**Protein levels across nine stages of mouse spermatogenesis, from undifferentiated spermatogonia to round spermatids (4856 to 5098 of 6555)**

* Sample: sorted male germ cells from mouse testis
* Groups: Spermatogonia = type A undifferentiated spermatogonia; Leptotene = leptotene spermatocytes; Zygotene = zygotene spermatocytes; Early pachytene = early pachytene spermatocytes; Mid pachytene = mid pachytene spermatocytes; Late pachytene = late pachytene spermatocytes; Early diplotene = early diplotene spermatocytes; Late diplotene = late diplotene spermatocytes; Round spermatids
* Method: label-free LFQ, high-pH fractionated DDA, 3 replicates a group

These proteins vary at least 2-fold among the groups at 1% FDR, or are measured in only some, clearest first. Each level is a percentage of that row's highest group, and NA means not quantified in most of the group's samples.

| gene | Spermatogonia | Leptotene | Zygotene | Early pachytene | Mid pachytene | Late pachytene | Early diplotene | Late diplotene | Round spermatids |
| --- | --- | --- | --- | --- | --- | --- | --- | --- | --- |
| Gfm2 | 68 | 55 | 73 | 100 | 80 | 74 | 59 | 65 | 38 |
| Scyl2 | 53 | 62 | 45 | 56 | 84 | 96 | 91 | 94 | 100 |
| Extl2 | 26 | NA | 17 | NA | 21 | 41 | 54 | 100 | 49 |
| Bap1 | 65 | 37 | 62 | 41 | 23 | 35 | 21 | 40 | 100 |
| Dlgap4 | 100 | NA | 46 | 36 | 27 | 17 | NA | NA | 43 |
| Ydjc | 14 | NA | NA | 82 | 55 | 42 | 34 | 58 | 100 |
| Erp29 | 36 | 70 | 100 | 92 | 45 | 54 | 60 | 71 | 66 |
| Mtch2 | 32 | 34 | 45 | 49 | 48 | 60 | 41 | 100 | 79 |
| Thg1l | 100 | 36 | 68 | 63 | 31 | 32 | 30 | 31 | 30 |
| Hspa4 | 87 | 78 | 58 | 47 | 63 | 69 | 65 | 90 | 100 |
| Elmo2 | 93 | 70 | 100 | 77 | 65 | 46 | 42 | 23 | 31 |
| Tmem256 | 72 | 33 | 100 | 61 | 28 | 26 | 34 | 31 | 36 |
| Cfap69 | NA | NA | NA | NA | 28 | 54 | 100 | 99 | 76 |
| Sgf29 | 42 | 100 | 45 | 43 | 55 | 28 | 38 | 18 | 72 |
| Dnajc19 | 50 | 65 | 100 | 98 | 40 | 37 | 40 | 35 | 34 |
| Mcts2 | 100 | 35 | 39 | 33 | 39 | 42 | 37 | 38 | 47 |
| Mgme1 | 100 | 79 | 93 | 62 | 48 | 68 | 22 | NA | 26 |
| Pin1 | 52 | 57 | 47 | 60 | 87 | 100 | 81 | 72 | 66 |
| Hmgn2 | 71 | 58 | 100 | 45 | 28 | 8 | 37 | 14 | 33 |
| Ivd | 100 | 84 | 93 | 88 | 74 | 62 | 54 | 44 | 53 |
| Nars2 | 98 | 48 | 72 | 75 | 100 | 75 | 94 | 49 | 34 |
| Dusp23 | 68 | 26 | NA | 31 | 33 | 60 | 100 | 99 | 80 |
| Ppp1r1b | NA | 100 | 45 | 16 | NA | NA | NA | NA | NA |
| Yeats2 | 69 | 100 | 49 | 31 | 7 | 9 | 28 | 27 | 16 |
| Ppp2r5e | 38 | 85 | 62 | 45 | 89 | 87 | 85 | 97 | 100 |
| Gpam | 100 | 53 | 82 | 88 | 42 | 30 | NA | 12 | 13 |
| Nmd3 | 66 | 79 | 100 | 62 | 44 | 49 | 46 | 52 | 59 |
| Aldh16a1 | 100 | 79 | 49 | 56 | 65 | 57 | 50 | 42 | 59 |
| Rpap1 | 100 | 71 | 48 | 41 | 69 | 82 | 73 | 82 | 77 |
| Pi4k2a | 100 | 36 | 72 | 69 | 52 | 37 | 44 | 58 | 47 |
| Wdr5 | 100 | 83 | 80 | 80 | 95 | 78 | 62 | 48 | 46 |
| Airim | 27 | 64 | 98 | 100 | 29 | 35 | NA | 16 | 33 |
| Catsperz | 26 | 26 | 29 | 23 | 13 | 25 | 22 | 31 | 100 |
| Ndufs2 | 73 | 48 | 54 | 74 | 91 | 78 | 91 | 100 | 94 |
| Tsfm | 100 | 72 | 92 | 81 | 85 | 53 | 44 | 55 | 45 |
| Grsf1 | 100 | 78 | 69 | 93 | 56 | 56 | 65 | 48 | 45 |
| Gins3 | 55 | 79 | 100 | 69 | 41 | 55 | 59 | 47 | 45 |
| Etnk1 | NA | 37 | 61 | 48 | 67 | 87 | 100 | 99 | 77 |
| Sec16a | 47 | 58 | 74 | 87 | 82 | 98 | 94 | 100 | 98 |
| Cep162 | 61 | 49 | 33 | 43 | 45 | 81 | 80 | 72 | 100 |
| Nufip2 | 78 | 56 | 47 | 46 | 84 | 100 | 76 | 79 | 65 |
| Tbc1d20 | 41 | 43 | 59 | 54 | 49 | 53 | 70 | 100 | 95 |
| Spty2d1 | 23 | 38 | 38 | 100 | 79 | 66 | 71 | 49 | 30 |
| Osbpl11 | 43 | 78 | 100 | 92 | 92 | 66 | 45 | 62 | 68 |
| Cars1 | 66 | 74 | 59 | 50 | 80 | 90 | 92 | 100 | 100 |
| Med10 | 67 | 83 | 100 | 91 | 78 | 65 | 43 | 38 | 50 |
| Gclc | 100 | 98 | 67 | 55 | 69 | 77 | 62 | 47 | 61 |
| Vamp4 | 26 | 51 | 35 | 49 | 76 | 71 | 47 | 100 | 65 |
| Clybl | 100 | 27 | 55 | 44 | 19 | NA | 25 | 30 | 24 |
| Hif1an | 62 | 100 | 54 | 37 | 33 | 37 | 42 | 44 | 41 |
| Gemin6 | 34 | 36 | 29 | 45 | 70 | 100 | 52 | 52 | 59 |
| Tpt1 | 100 | 49 | 75 | 68 | 57 | 45 | 38 | 43 | 52 |
| Timm13 | 75 | 45 | 51 | 46 | 61 | 100 | 72 | 96 | 65 |
| Cav1 | 100 | 25 | 21 | 14 | NA | NA | NA | NA | 8 |
| Rps27l/Rps27 | 86 | 43 | 34 | 50 | 100 | 88 | 49 | 43 | 71 |
| Hemk1 | 32 | 40 | 69 | 63 | 91 | 100 | 97 | 79 | 50 |
| Sdf2 | 64 | 100 | 26 | 29 | 35 | 10 | 8 | NA | 5 |
| Tex2 | 34 | 36 | 58 | 63 | 53 | 48 | 24 | 39 | 100 |
| Cbx2 | 100 | 91 | 49 | 22 | 92 | 93 | 97 | 100 | 38 |
| Psmg2 | 70 | 27 | 28 | 35 | 62 | 100 | 22 | 82 | 64 |
| Mrpl58 | 39 | 100 | 43 | 33 | 28 | 35 | 18 | 26 | 20 |
| Osbpl9 | 79 | 100 | 64 | 62 | 50 | 45 | 41 | 50 | 67 |
| Ppig | 66 | 33 | 47 | 56 | 63 | 92 | 73 | 77 | 100 |
| Dnm1 | 41 | 89 | 44 | 23 | 31 | 54 | 64 | 100 | 77 |
| Myo7a | 100 | 38 | 60 | 71 | 14 | 12 | 42 | 19 | 54 |
| Ago2 | 83 | 38 | 36 | 59 | 95 | 100 | 76 | 72 | 82 |
| Sfxn1 | 100 | 29 | 21 | 20 | NA | NA | NA | NA | 22 |
| Rab7a | 100 | 85 | 86 | 85 | 58 | 49 | 54 | 67 | 61 |
| Trim11 | NA | NA | NA | NA | 22 | 45 | 48 | 100 | 58 |
| Q6PIU9 | 65 | 99 | 100 | 79 | 73 | 55 | 39 | 47 | 54 |
| Aarsd1 | 42 | 73 | 52 | 59 | 100 | 100 | 82 | 63 | 74 |
| Taf2 | 42 | 65 | 95 | 88 | 94 | 100 | 85 | 78 | 67 |
| Ibtk | 44 | 58 | 63 | 55 | 75 | 100 | 51 | 31 | 33 |
| Cct6a | 66 | 64 | 48 | 50 | 77 | 84 | 89 | 83 | 100 |
| Hspg2 | 55 | 33 | 71 | 81 | 27 | 31 | 29 | 16 | 100 |
| Echdc2 | 34 | 42 | 47 | 50 | 51 | 13 | 100 | 49 | 75 |
| Xpo7 | 56 | 89 | 100 | 82 | 85 | 70 | 62 | 50 | 58 |
| Snupn | 25 | 34 | 24 | 33 | 68 | 100 | 70 | 60 | 86 |
| Zmpste24 | 63 | 64 | 100 | 91 | 41 | 47 | 47 | 62 | 60 |
| Hsdl1 | 100 | 33 | 23 | 16 | 8 | 21 | 15 | 17 | 10 |
| Med11 | 42 | 100 | 43 | 56 | 93 | 76 | 84 | 93 | 72 |
| Cfl1 | 84 | 79 | 51 | 45 | 86 | 78 | 73 | 92 | 100 |
| Ttc3 | 62 | 100 | 68 | 62 | 21 | 21 | 11 | 28 | 20 |
| Nup37 | 93 | 46 | 86 | 100 | 100 | 77 | 63 | 59 | 59 |
| Syne3 | 100 | NA | NA | NA | NA | NA | NA | NA | 12 |
| Tubgcp4 | 88 | 100 | 68 | 56 | 49 | 36 | 45 | 40 | 43 |
| Dnm1l | 50 | 90 | 98 | 89 | 100 | 87 | 76 | 64 | 74 |
| Sec61a2 | 39 | 86 | 88 | 100 | 50 | 44 | 43 | 54 | 54 |
| Gse1 | 100 | 41 | NA | 11 | NA | 38 | 18 | 34 | 63 |
| Hycc2 | NA | 100 | 25 | 14 | NA | NA | NA | NA | 12 |
| Ccdc88a | 42 | 70 | 54 | 43 | 47 | 56 | 57 | 70 | 100 |
| Abcc10 | 48 | 15 | 39 | 48 | 36 | 80 | 48 | 100 | 87 |
| Dennd4c | 58 | 68 | 41 | 60 | 85 | 100 | 90 | 84 | 77 |
| Gabpb1 | 49 | 100 | 93 | 93 | 53 | 17 | 20 | 44 | 54 |
| Cpne2 | 26 | 100 | 67 | 33 | NA | NA | NA | NA | NA |
| Tyw1 | 60 | 34 | 48 | 73 | 75 | 85 | 100 | 90 | 81 |
| Tom1l2 | 43 | 42 | 100 | 69 | 54 | 42 | 41 | 38 | 39 |
| Snrpa | 62 | 64 | 50 | 48 | 98 | 98 | 94 | 94 | 100 |
| Tbc1d8 | 79 | 100 | 99 | 67 | 43 | 39 | 25 | 21 | 34 |
| Tbcd | 100 | 34 | 40 | 39 | 57 | 65 | 64 | 71 | 68 |
| Dbi | 60 | 100 | 64 | 51 | 46 | 44 | 55 | 54 | 64 |
| Garin3 | NA | NA | 10 | 12 | NA | NA | NA | NA | 100 |
| Lrrc59 | 92 | 61 | 75 | 60 | 43 | 75 | 88 | 100 | 91 |
| Paip2b | 14 | 63 | 60 | 42 | 55 | 100 | 18 | 14 | 37 |
| Hltf | 100 | 22 | 42 | 46 | 15 | 25 | 15 | NA | 14 |
| Ankfy1 | 90 | 100 | 76 | 61 | 56 | 53 | 56 | 45 | 49 |
| Pik3cd | 100 | 35 | 29 | 26 | 16 | 17 | 27 | 25 | NA |
| Ecd | 72 | 76 | 36 | 56 | 99 | 100 | 86 | 98 | 79 |
| Trim27 | 31 | 33 | 29 | 44 | 52 | 50 | 52 | 36 | 100 |
| Dph6 | 100 | 50 | 50 | 35 | 32 | 57 | 54 | 54 | 38 |
| Smyd3 | 100 | 88 | 91 | 45 | 51 | 38 | 43 | 38 | 47 |
| Ik | 49 | 86 | 67 | 67 | 87 | 97 | 100 | 92 | 77 |
| Fau | 45 | 12 | 27 | 9 | 12 | 45 | 100 | 23 | 20 |
| Sharpin | 24 | 100 | 62 | 15 | 26 | 15 | 20 | NA | 29 |
| Pnpla8 | 70 | 64 | 95 | 100 | 36 | 32 | 19 | 23 | 43 |
| Fam210a | 100 | 35 | 68 | 83 | 61 | 46 | 49 | 27 | 35 |
| Q3TQI7 | 38 | 61 | 52 | 70 | 92 | 99 | 100 | 83 | 89 |
| Gpsm2 | 43 | 97 | 55 | 28 | 39 | 29 | 79 | 100 | 25 |
| Pgs1 | 55 | 40 | 84 | 89 | 80 | 99 | 100 | 100 | 94 |
| Thumpd3 | 77 | 42 | 39 | 39 | 50 | 70 | 86 | 94 | 100 |
| Trim37 | 35 | 32 | 34 | 47 | 66 | 70 | 82 | 100 | 92 |
| Acp2 | 42 | 32 | 43 | 57 | 9 | 58 | 71 | 100 | 77 |
| Arb2a | 36 | 46 | 54 | 68 | 94 | 100 | 99 | 82 | 60 |
| Derl2 | 37 | 28 | 77 | 79 | 68 | 54 | 69 | 76 | 100 |
| Dctn6 | 46 | 25 | 41 | 44 | 54 | 79 | 44 | 87 | 100 |
| Dusp29 | NA | NA | NA | NA | NA | NA | 14 | 100 | 55 |
| Cab39l | 30 | 33 | 60 | 38 | 36 | 22 | 30 | 39 | 100 |
| Psmc4 | 70 | 74 | 61 | 48 | 75 | 100 | 100 | 76 | 92 |
| Igf1r | 100 | 64 | 45 | 21 | NA | NA | NA | NA | NA |
| Pgrmc2 | 42 | 42 | 76 | 79 | 65 | 67 | 68 | 98 | 100 |
| Tppp | 37 | 100 | 52 | 39 | 41 | 27 | 24 | NA | 35 |
| Ctbp1 | 94 | 95 | 79 | 100 | 49 | 43 | 47 | 40 | 37 |
| Zc3h10 | 100 | 20 | 24 | 31 | 64 | 100 | 35 | 42 | 66 |
| Usp30 | 43 | 48 | 74 | 100 | 93 | 97 | 97 | 92 | 58 |
| Snrpc | 76 | 59 | 38 | 36 | 100 | 58 | 58 | 70 | 98 |
| Commd2 | 52 | 73 | 92 | 89 | 100 | 56 | 76 | 26 | 31 |
| Gle1 | 91 | 88 | 97 | 100 | 61 | 59 | 60 | 59 | 36 |
| Tyk2 | 100 | 77 | NA | NA | 32 | 22 | 33 | 26 | NA |
| Eif2s2 | 51 | 92 | 100 | 76 | 65 | 57 | 46 | 58 | 70 |
| Sec23ip | 51 | 68 | 46 | 48 | 63 | 55 | 59 | 68 | 100 |
| Jmy | 96 | 100 | 67 | 61 | 54 | 42 | 39 | 36 | 73 |
| Rnf8 | 25 | 30 | NA | 20 | 70 | 100 | 50 | 19 | 33 |
| Rasl2-9 | NA | NA | NA | NA | NA | 22 | 43 | 85 | 100 |
| Acsf3 | 51 | 15 | 32 | 35 | 35 | 54 | 71 | 100 | 74 |
| Mrpl49 | 100 | 63 | 74 | 70 | 64 | 58 | 52 | 50 | 42 |
| Tbl1x | 95 | 100 | 56 | 41 | 44 | 42 | 37 | 46 | 43 |
| Rbbp4 | 71 | 100 | 40 | 69 | 78 | 84 | 99 | 72 | 72 |
| Zeb2 | 100 | 6 | NA | NA | NA | NA | NA | NA | NA |
| Napg | 41 | 56 | 59 | 72 | 87 | 100 | 93 | 79 | 77 |
| Ramac | 70 | 42 | 42 | 36 | 100 | 86 | 56 | 95 | 42 |
| Tbc1d10a | 38 | 75 | 100 | 71 | 56 | 59 | 62 | 57 | 59 |
| Tmem41b | 31 | 38 | 84 | 100 | 71 | 55 | 60 | 91 | 93 |
| Hlcs | 56 | 100 | 87 | 51 | 25 | NA | NA | NA | NA |
| Snrpd2 | 50 | 54 | 49 | 60 | 66 | 76 | 77 | 100 | 81 |
| Kif14 | 41 | 100 | 61 | 46 | 45 | 45 | 45 | 43 | 32 |
| Eny2 | 57 | 40 | 68 | 75 | 68 | 84 | 100 | 94 | 58 |
| Tbce | 93 | 100 | 83 | 48 | 44 | 67 | 60 | 70 | 84 |
| Cherp | 48 | 68 | 56 | 75 | 79 | 84 | 100 | 96 | 82 |
| Dlst | 76 | 40 | 51 | 50 | 58 | 69 | 100 | 89 | 73 |
| Rpl31 | 100 | 59 | 35 | 25 | 9 | 12 | 41 | 11 | 44 |
| Zfp2/Znf182 | 100 | NA | NA | NA | 26 | NA | NA | NA | 11 |
| Gtpbp1 | 67 | 47 | 46 | 48 | 100 | 82 | 80 | 63 | 70 |
| Tesk1 | NA | NA | 27 | 12 | NA | 21 | NA | 46 | 100 |
| Zdhhc3 | 100 | 37 | 55 | 37 | 29 | 22 | NA | 28 | 25 |
| Tm9sf3 | 50 | 33 | 56 | 71 | 62 | 74 | 75 | 94 | 100 |
| Axin1 | 50 | 19 | 20 | 27 | 59 | 50 | 85 | 100 | 65 |
| Abraxas1 | 44 | 51 | 79 | 90 | 100 | 97 | 65 | 43 | 44 |
| Cdc7 | 70 | 100 | 28 | 41 | 38 | 29 | 15 | 21 | 23 |
| Clic4 | 64 | 44 | 72 | 49 | 64 | 98 | 94 | 88 | 100 |
| Rcbtb2 | 100 | 30 | 29 | 52 | 36 | 10 | 6 | 12 | 15 |
| Itpa | 45 | 100 | 76 | 54 | 74 | 76 | 76 | 94 | 91 |
| Sra1 | 68 | 42 | 27 | 31 | 46 | 72 | 54 | 82 | 100 |
| Rtn4 | 53 | 49 | 66 | 59 | 63 | 74 | 85 | 100 | 84 |
| Necap1 | 65 | 100 | 63 | 54 | 95 | 53 | 40 | 34 | 45 |
| Mtpap | 44 | 38 | 81 | 100 | 59 | 51 | 50 | 52 | 44 |
| Akt1 | 100 | 47 | 23 | 36 | 7 | 7 | 23 | 42 | 23 |
| Carm1 | 89 | 31 | 95 | 100 | 66 | 76 | 60 | 52 | 62 |
| Strn4 | 42 | 57 | 73 | 75 | 86 | 100 | 78 | 67 | 78 |
| Mettl9 | 100 | NA | 19 | 8 | NA | NA | NA | NA | 11 |
| Ccdc124 | 40 | 51 | 52 | 59 | 88 | 100 | 76 | 67 | 67 |
| Clip2 | 100 | 79 | 66 | 62 | 45 | 44 | 38 | 49 | 45 |
| Setd5 | 100 | 24 | NA | NA | 8 | NA | NA | NA | NA |
| Alg10b | 38 | 100 | 33 | 67 | 42 | 19 | 22 | 23 | 31 |
| Get1 | 37 | 87 | 71 | 73 | 66 | 91 | 84 | 94 | 100 |
| Rps10 | 100 | 82 | 41 | 53 | 75 | 61 | 60 | 51 | 56 |
| Tmem237 | 29 | NA | 22 | 42 | NA | NA | 48 | 61 | 100 |
| Gatad2a | 100 | 83 | 86 | 65 | 75 | 60 | 51 | 39 | 56 |
| Atg7 | 43 | 61 | 55 | 53 | 56 | 71 | 73 | 91 | 100 |
| Rnf121 | 26 | 42 | 100 | 48 | 38 | 43 | 40 | 92 | 86 |
| Aven | 20 | 27 | 21 | 19 | 44 | 38 | 100 | 63 | 52 |
| Hnrnph1 | 46 | 66 | 58 | 59 | 72 | 78 | 78 | 100 | 93 |
| Hdhd5 | 51 | 45 | 43 | 40 | 41 | 39 | 76 | 100 | 80 |
| Ern1 | 13 | 54 | 67 | 100 | NA | NA | NA | NA | NA |
| Sec14l2 | NA | 100 | 54 | 28 | 19 | NA | NA | NA | NA |
| Rnf187 | 100 | NA | 58 | 61 | 43 | 27 | 18 | NA | 29 |
| Tnip1 | 100 | 28 | 45 | 56 | 35 | 20 | 35 | 47 | 53 |
| Ggps1 | 97 | 100 | 36 | 28 | 36 | 60 | 37 | 29 | 61 |
| Smarcd2 | 100 | 55 | 43 | 74 | 89 | 76 | 72 | 83 | 84 |
| Mtres1 | 60 | 33 | 56 | 72 | 81 | 78 | 100 | 64 | 10 |
| Cdk13 | 54 | 47 | 44 | 67 | 73 | 90 | 88 | 100 | 86 |
| Mrtfa | 36 | 26 | 13 | 34 | 50 | 100 | 83 | 94 | 69 |
| Limk1 | 100 | 98 | 71 | 55 | 47 | 43 | 43 | 35 | 50 |
| P3h1 | 100 | 49 | 53 | 59 | 13 | NA | NA | NA | NA |
| Commd8 | 89 | 100 | 67 | 90 | 100 | 52 | 24 | NA | 34 |
| Sh3bp2 | 72 | 100 | 30 | 22 | NA | NA | NA | NA | NA |
| Tyw3 | 100 | 38 | 39 | 34 | 69 | 72 | 52 | 52 | 33 |
| Galm | 100 | NA | 44 | NA | NA | NA | NA | NA | 15 |
| Uap1 | 43 | 78 | 75 | 68 | 100 | 82 | 81 | 56 | 57 |
| Atf7 | 36 | 100 | 87 | 37 | 27 | 30 | 23 | 19 | 27 |
| Fam174a | NA | NA | 45 | 46 | 32 | 100 | 92 | 49 | 28 |
| Mutyh | 100 | 54 | 20 | 17 | 16 | 26 | 29 | 23 | NA |
| Ndufb9 | 74 | 42 | 66 | 82 | 88 | 94 | 80 | 100 | 86 |
| Zc3h11a | 100 | 66 | 55 | 48 | 49 | 47 | 50 | 53 | 69 |
| Dalrd3 | 42 | 25 | NA | NA | 40 | 52 | 64 | 54 | 100 |
| Mettl4 | 58 | 67 | 100 | 71 | 37 | 28 | 19 | NA | NA |
| Taf1a | 55 | 38 | 53 | 79 | 100 | 73 | 45 | 32 | 37 |
| Poldip3 | 100 | 48 | 50 | 71 | 85 | 77 | 81 | 50 | 56 |
| Bcl9 | 100 | 40 | 14 | 15 | 33 | NA | NA | NA | NA |
| Pop7 | 100 | 90 | 81 | 71 | 86 | 68 | 42 | 28 | 42 |
| Maea | 41 | 42 | 52 | 67 | 64 | 79 | 96 | 97 | 100 |
| Wdr11 | 48 | 48 | 73 | 78 | 99 | 100 | 99 | 71 | 70 |
| Acacb | 19 | 95 | 100 | 59 | 28 | 12 | 13 | 13 | 12 |
| Vipas39 | 58 | 46 | 56 | 54 | 80 | 100 | 80 | 76 | 77 |
| Thoc6 | 37 | 53 | 45 | 46 | 75 | 79 | 50 | 100 | 64 |
| Mrpl27 | 50 | 34 | 33 | 27 | 70 | 51 | 100 | 67 | 65 |
| Dcaf7 | 69 | 43 | 40 | 57 | 76 | 73 | 77 | 78 | 100 |
| Kansl2 | 77 | 72 | 54 | 88 | 100 | 99 | 47 | 42 | 31 |
| Med22 | 30 | 58 | 52 | 50 | 72 | 74 | 92 | 100 | 65 |
| Tigar | 100 | 55 | 31 | 23 | 22 | 20 | 24 | 23 | 25 |
| Ddx49 | 97 | 100 | 51 | 64 | 63 | 29 | 38 | 45 | 41 |
| Cwc27 | 66 | 36 | 87 | 79 | 100 | 93 | 91 | 78 | 72 |
| Rnf114 | 83 | 81 | 53 | 38 | 66 | 100 | 91 | 87 | 86 |
| Phtf1 | NA | 31 | 68 | 47 | 71 | 85 | 51 | 90 | 100 |
| Isg20l2 | 100 | 92 | 84 | 60 | 52 | 18 | 36 | 43 | 81 |
| Fam3a | 44 | 27 | 33 | 24 | 39 | 53 | 43 | 54 | 100 |
| Cdc42bpg | 59 | 100 | 43 | 37 | 29 | 46 | 29 | 17 | 22 |
| Ptprz1 | 4 | 51 | 9 | 36 | 33 | 74 | NA | 100 | 52 |
| Hgh1 | 52 | 100 | 54 | 39 | 54 | 72 | 70 | 56 | 67 |
| Ccdc9 | 48 | 72 | 41 | 67 | 90 | 100 | 76 | 62 | 58 |
| Ppt2 | 77 | 98 | 43 | 27 | 94 | 100 | 41 | 55 | 69 |
| Wdr59 | 87 | 51 | 100 | 91 | 52 | 48 | 31 | 23 | 32 |
| Kif1b | 46 | 100 | 53 | 44 | 44 | 39 | 37 | 45 | 77 |
| Dtx2 | 66 | 73 | 60 | 37 | 19 | 10 | 48 | 25 | 100 |